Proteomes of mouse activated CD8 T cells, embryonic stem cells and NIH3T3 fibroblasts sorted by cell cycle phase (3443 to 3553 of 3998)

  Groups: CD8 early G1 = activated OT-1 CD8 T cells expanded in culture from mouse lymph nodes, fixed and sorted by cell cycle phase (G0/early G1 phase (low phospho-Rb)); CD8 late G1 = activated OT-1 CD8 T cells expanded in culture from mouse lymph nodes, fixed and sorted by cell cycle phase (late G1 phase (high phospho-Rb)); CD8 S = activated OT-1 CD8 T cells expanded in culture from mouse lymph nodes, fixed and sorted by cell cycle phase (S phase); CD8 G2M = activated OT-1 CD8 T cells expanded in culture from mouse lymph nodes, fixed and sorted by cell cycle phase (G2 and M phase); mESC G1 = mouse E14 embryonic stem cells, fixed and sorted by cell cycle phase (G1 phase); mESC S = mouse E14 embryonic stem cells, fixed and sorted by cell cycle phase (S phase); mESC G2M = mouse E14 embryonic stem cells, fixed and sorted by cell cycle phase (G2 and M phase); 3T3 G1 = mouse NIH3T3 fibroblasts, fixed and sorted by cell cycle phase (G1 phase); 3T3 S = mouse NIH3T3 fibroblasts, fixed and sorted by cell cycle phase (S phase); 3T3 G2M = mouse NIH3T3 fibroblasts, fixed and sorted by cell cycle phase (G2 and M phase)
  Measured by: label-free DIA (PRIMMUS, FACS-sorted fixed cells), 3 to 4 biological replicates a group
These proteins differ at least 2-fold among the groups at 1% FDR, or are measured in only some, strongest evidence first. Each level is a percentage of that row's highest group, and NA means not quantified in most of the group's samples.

symbol,protein,CD8 early G1,CD8 late G1,CD8 S,CD8 G2M,mESC G1,mESC S,mESC G2M,3T3 G1,3T3 S,3T3 G2M
Agpat2,1-acyl-sn-glycerol-3-phosphate acyltransferase beta,43,39,41,40,94,100,90,NA,NA,NA
Dppa2,Developmental pluripotency-associated protein 2,NA,NA,NA,NA,72,100,74,NA,NA,26
Aspscr1,Tether containing UBX domain for GLUT4,55,49,52,51,97,100,100,65,58,63
Jagn1,Protein jagunal homolog 1,100,96,98,96,61,57,77,62,60,48
Ccdc71,Coiled-coil domain-containing protein 71,45,NA,46,40,NA,NA,40,79,100,89
Parva,Alpha-parvin,NA,NA,48,NA,NA,NA,NA,100,90,99
Fastkd3,"FAST kinase domain-containing protein 3, mitochondrial",NA,NA,NA,NA,84,100,100,57,73,43
Ythdf3,YTH domain-containing family protein 3,50,53,50,51,90,82,83,98,100,92
Morc2a,ATPase MORC2A,49,52,47,48,98,100,94,58,57,61
Taf1c,TATA box-binding protein-associated factor RNA polymerase I subunit C,52,60,58,60,96,97,100,46,51,45
Spindoc,Spindlin interactor and repressor of chromatin-binding protein,NA,NA,NA,NA,85,100,97,35,47,40
Cox16,"Cytochrome c oxidase assembly protein COX16 homolog, mitochondrial",90,100,95,98,65,NA,99,43,67,72
B3galt4,"Beta-1,3-galactosyltransferase 4",NA,34,43,NA,100,63,59,NA,NA,NA
Tmc6,Transmembrane channel-like protein 6,100,93,91,98,59,40,38,NA,NA,NA
Caprin1,Caprin-1,34,39,39,39,98,100,98,69,88,71
Slc9a6,Sodium/hydrogen exchanger 6,46,50,43,40,53,57,44,92,100,73
Sigmar1,Sigma non-opioid intracellular receptor 1,100,90,91,83,45,67,98,56,53,33
Dtx2,Probable E3 ubiquitin-protein ligase DTX2,59,NA,64,65,84,78,100,39,NA,47
Fbxo46,F-box only protein 46,71,69,88,88,71,NA,100,NA,33,68
Dnajc5,DnaJ homolog subfamily C member 5,99,100,81,83,52,48,51,86,67,78
Mief2,Mitochondrial dynamics protein MID49,NA,NA,NA,NA,36,30,30,100,80,65
Agtpbp1,Cytosolic carboxypeptidase 1,45,35,34,40,NA,NA,NA,97,85,100
Mib2,E3 ubiquitin-protein ligase MIB2,49,44,46,34,68,100,65,NA,NA,NA
Nucb1,Nucleobindin-1,68,58,60,60,32,31,29,100,99,79
Birc2,Baculoviral IAP repeat-containing protein 2,91,67,74,72,85,92,100,57,50,48
Ints4,Integrator complex subunit 4,88,84,81,83,94,100,93,48,45,48
Znf511,Zinc finger protein 511,96,95,98,100,83,76,59,46,53,50
Agpat1,1-acyl-sn-glycerol-3-phosphate acyltransferase alpha,51,44,45,46,59,82,83,98,85,100
Rdh13,Retinol dehydrogenase 13,42,46,46,48,93,63,65,100,98,86
Fam193b,Protein FAM193B,46,54,60,56,99,100,88,53,52,47
Vps13c,Intermembrane lipid transfer protein VPS13C,59,49,51,48,76,71,75,99,90,100
Ndufs6,"NADH dehydrogenase [ubiquinone] iron-sulfur protein 6, mitochondrial",57,55,55,57,92,100,100,53,60,46
Mpp1,55 kDa erythrocyte membrane protein,100,97,88,93,48,55,54,94,79,82
Sec61b,Protein transport protein Sec61 subunit beta,96,100,98,94,79,62,49,51,39,40
Tmx1,Thioredoxin-related transmembrane protein 1,60,64,67,64,42,42,46,100,77,86
Ptcd2,"Pentatricopeptide repeat-containing protein 2, mitochondrial",63,63,63,64,100,91,93,55,46,50
Mrps10,Small ribosomal subunit protein uS10m,37,36,38,35,81,90,81,99,100,85
Rdh12,Retinol dehydrogenase 12,42,NA,NA,38,NA,NA,NA,100,79,96
Slc25a17,Peroxisomal membrane protein PMP34,33,30,32,37,42,44,44,100,68,71
Retreg2,Reticulophagy regulator 2,94,92,100,98,65,NA,72,54,NA,43
Nap1l1,Nucleosome assembly protein 1-like 1,45,50,52,49,79,88,100,65,73,71
Epsti1,Epithelial-stromal interaction protein 1,75,93,94,100,NA,NA,NA,NA,NA,NA
Dclk2,Serine/threonine-protein kinase DCLK2,59,50,45,44,96,91,100,52,70,70
Dpy19l1,Protein C-mannosyl-transferase DPY19L1,60,59,59,57,35,63,51,100,92,90
Fam133b,Protein FAM133B,100,94,98,97,49,43,37,51,53,50
Dolpp1,Dolichyldiphosphatase 1,97,93,100,90,49,43,31,47,48,53
Mgmt,Methylated-DNA--protein-cysteine methyltransferase,91,62,43,41,80,72,67,96,81,100
Fdxr,"NADPH:adrenodoxin oxidoreductase, mitochondrial",100,97,87,91,52,48,50,65,59,59
Aldh1b1,"Aldehyde dehydrogenase X, mitochondrial",64,53,40,49,100,79,86,NA,NA,NA
Dus3l,tRNA-dihydrouridine(47) synthase [NAD(P)(+)]-like,44,44,45,48,69,82,100,48,48,52
Cant1,Soluble calcium-activated nucleotidase 1,61,58,59,49,52,45,47,100,95,97
Ehhadh,Peroxisomal bifunctional enzyme,100,77,72,82,NA,41,44,NA,NA,NA
Tcf4,Transcription factor 4,NA,NA,NA,NA,65,36,59,81,99,100
Slc38a2,Sodium-coupled neutral amino acid symporter 2,47,60,55,50,39,36,38,82,87,100
Ift25,Intraflagellar transport protein 25 homolog,45,45,44,44,NA,NA,NA,100,84,93
Gpank1,G patch domain and ankyrin repeat-containing protein 1,41,70,62,59,72,NA,100,NA,NA,NA
Ddx41,Probable ATP-dependent RNA helicase DDX41,96,93,96,100,72,75,72,49,44,45
Ino80c,INO80 complex subunit C,98,89,94,100,86,85,77,51,40,65
Traf3ip2,E3 ubiquitin ligase TRAF3IP2,51,47,46,43,50,NA,100,71,64,61
Snx19,Sorting nexin-19,NA,NA,45,32,NA,NA,NA,100,82,93
Hmg20b,SWI/SNF-related matrix-associated actin-dependent regulator of chromatin subfamily E member 1-related,34,41,56,56,100,90,82,65,60,59
Wdr44,WD repeat-containing protein 44,100,94,91,88,56,60,42,67,70,60
Mef2d,Myocyte-specific enhancer factor 2D,86,97,100,93,54,44,44,88,95,83
Rcor1,REST corepressor 1,79,80,76,79,42,55,51,94,100,96
Zmym3,Zinc finger MYM-type protein 3,42,40,51,50,100,91,81,54,56,59
Nr1h2,Oxysterols receptor LXR-beta,94,82,100,96,NA,NA,44,NA,NA,NA
Gnptg,N-acetylglucosamine-1-phosphotransferase subunit gamma,100,96,91,92,NA,NA,NA,54,81,47
Itpkc,Inositol-trisphosphate 3-kinase C,NA,41,36,42,100,89,94,63,48,55
Mrps18a,Large ribosomal subunit protein mL66,93,98,100,87,58,62,69,55,54,43
Pcdhb14,Protocadherin beta-14,NA,NA,NA,NA,100,74,44,99,75,85
Gramd1a,Protein Aster-A,100,88,87,85,NA,NA,NA,73,55,46
Tti1,TELO2-interacting protein 1 homolog,57,67,67,73,85,94,100,32,44,52
Supt16h,FACT complex subunit SPT16,98,100,97,96,61,60,60,48,51,52
Nsdhl,"Sterol-4-alpha-carboxylate 3-dehydrogenase, decarboxylating",69,66,63,67,53,53,48,100,87,88
Stil,SCL-interrupting locus protein homolog,100,40,79,87,NA,NA,NA,NA,NA,NA
Tmem237,Transmembrane protein 237,42,51,60,62,100,97,70,96,99,96
Tmub1,Transmembrane and ubiquitin-like domain-containing protein 1,100,96,90,96,68,70,53,55,NA,46
Zcchc7,Zinc finger CCHC domain-containing protein 7,75,83,87,81,100,99,99,67,NA,35
Rad54l2,Helicase ARIP4,46,54,57,52,87,100,82,65,54,61
Fbxo5,F-box only protein 5,NA,38,73,55,NA,90,100,NA,37,36
Crybg3,Beta/gamma crystallin domain-containing protein 3,76,75,84,81,NA,NA,42,100,84,79
Epha4,Ephrin type-A receptor 4,NA,NA,NA,NA,96,90,100,52,47,44
Rnf34,E3 ubiquitin-protein ligase RNF34,45,50,49,49,97,100,93,NA,NA,NA
Lbh,Protein LBH,40,41,40,40,NA,NA,NA,95,100,82
Tbc1d25,TBC1 domain family member 25,55,56,57,62,100,98,90,55,47,64
Zmpste24,CAAX prenyl protease 1 homolog,100,97,87,85,49,44,50,86,76,84
Dnajb11,DnaJ homolog subfamily B member 11,90,87,82,82,37,37,32,100,99,92
Fscn1,Fascin,NA,NA,NA,NA,63,68,69,100,92,98
Zbtb1,Zinc finger and BTB domain-containing protein 1,73,100,91,92,47,NA,55,78,75,63
Stom,Stomatin,NA,NA,NA,NA,NA,41,33,100,92,95
Rpp14,Ribonuclease P protein subunit p14,43,41,37,37,98,78,100,54,70,80
Clptm1l,Lipid scramblase CLPTM1L,95,100,98,93,54,40,41,79,66,62
Tbc1d8b,TBC1 domain family member 8B,42,39,41,39,54,52,53,100,92,91
Znhit1,Zinc finger HIT domain-containing protein 1,NA,NA,54,48,100,99,79,NA,NA,44
Tcof1,Treacle protein,72,68,69,67,100,90,81,35,39,33
Camkk1,Calcium/calmodulin-dependent protein kinase kinase 1,44,41,39,39,NA,NA,NA,100,88,84
Q8R092,Protein C1orf43 homolog,80,72,82,100,NA,60,41,59,NA,55
Limk1,LIM domain kinase 1,58,54,46,50,NA,NA,100,NA,NA,NA
Cxxc1,CXXC-type zinc finger protein 1,77,79,77,82,58,75,100,50,43,48
Rnaset2a/Rnaset2b,Ribonuclease T2-A,70,60,58,57,40,35,35,93,100,85
Tmod2,Tropomodulin-2,46,40,32,37,100,88,67,74,75,72
Iqsec1,IQ motif and SEC7 domain-containing protein 1,44,65,46,47,42,46,48,100,85,87
Tsen15,tRNA-splicing endonuclease subunit Sen15,NA,41,43,43,53,53,51,100,89,80
Dnajc19,Mitochondrial import inner membrane translocase subunit TIM14,40,40,35,38,100,83,63,45,41,42
Brip1,Fanconi anemia group J protein homolog,53,80,100,85,40,52,47,44,75,67
Atat1,Alpha-tubulin N-acetyltransferase 1,NA,NA,NA,NA,42,40,69,100,93,85
Unc5b,Netrin receptor UNC5B,55,54,42,62,NA,NA,35,96,100,76
Map4,Microtubule-associated protein 4,39,39,38,38,49,42,39,86,100,86
Xab2,Pre-mRNA-splicing factor SYF1,81,87,88,88,99,100,91,49,49,50
Pdlim2,PDZ and LIM domain protein 2,68,61,61,59,NA,NA,NA,83,100,96
Sorbs2,Sorbin and SH3 domain-containing protein 2,NA,NA,NA,NA,38,NA,38,100,88,89